# Baker's yeast whole-cell proteome after 30 min heat stress at 37 °C and 42 °C

Saccharomyces cerevisiae cultures grown at 25 °C were shifted to 37 °C or 42 °C for 30 minutes, and total cell lysates were compared with unstressed cells. Heat stress triggers the heat shock response, in which the transcription factors Hsf1 and Msn2/4 induce chaperones and other protective proteins that help refold or clear damaged and aggregating proteins.

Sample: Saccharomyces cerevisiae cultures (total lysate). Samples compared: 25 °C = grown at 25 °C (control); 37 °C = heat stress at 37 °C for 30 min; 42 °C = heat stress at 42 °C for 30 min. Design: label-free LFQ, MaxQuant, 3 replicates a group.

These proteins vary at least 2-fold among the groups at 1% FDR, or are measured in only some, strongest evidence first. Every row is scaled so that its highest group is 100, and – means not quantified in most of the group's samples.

- SSA4 – Heat shock protein SSA4 [P22202]	25 °C = 3, 37 °C = 100, 42 °C = 99
- CTT1 – Catalase T [P06115]	25 °C = 7, 37 °C = 100, 42 °C = 96
- HSP104 – Heat shock protein 104 [P31539]	25 °C = 17, 37 °C = 88, 42 °C = 100
- RTC3 – Restriction of telomere capping protein 3 [P38804]	25 °C = 13, 37 °C = 100, 42 °C = 96
- HSP78 – Heat shock protein 78, mitochondrial [P33416]	25 °C = 17, 37 °C = 91, 42 °C = 100
- ALD3 – Aldehyde dehydrogenase [NAD(P)+] 2 [P54114]	25 °C = 13, 37 °C = 93, 42 °C = 100
- HSP82 – ATP-dependent molecular chaperone HSP82 [P02829]	25 °C = 20, 37 °C = 100, 42 °C = 98
- CIT2 – Citrate synthase, peroxisomal [P08679]	25 °C = 13, 37 °C = 97, 42 °C = 100
- HSP42 – Heat shock protein 42 [Q12329]	25 °C = 20, 37 °C = 90, 42 °C = 100
- PRB1 – Cerevisin [P09232]	25 °C = 25, 37 °C = 85, 42 °C = 100
- HSP26 – Heat shock protein 26 [P15992]	25 °C = 26, 37 °C = 81, 42 °C = 100
- ERO1 – Endoplasmic oxidoreductin-1 [Q03103]	25 °C = 30, 37 °C = 100, 42 °C = 82
- SSA1 – Heat shock protein SSA1 [P10591]	25 °C = 43, 37 °C = 99, 42 °C = 100
- HXK1 – Hexokinase-1 [P04806]	25 °C = 36, 37 °C = 96, 42 °C = 100
- CPR6 – Peptidyl-prolyl cis-trans isomerase CPR6 [P53691]	25 °C = 43, 37 °C = 100, 42 °C = 99
- FKS1 – 1,3-beta-glucan synthase component FKS1 [P38631]	25 °C = 100, 37 °C = 56, 42 °C = 49

The proteins that rise with temperature are mostly inducible chaperones and disaggregases, including SSA4, HSP104, HSP78, HSP82, and the small heat shock proteins HSP26 and HSP42, along with the stress-induced catalase CTT1. Most are already close to their maximum at 37 °C. The glucan synthase subunit FKS1, by contrast, declines on heating.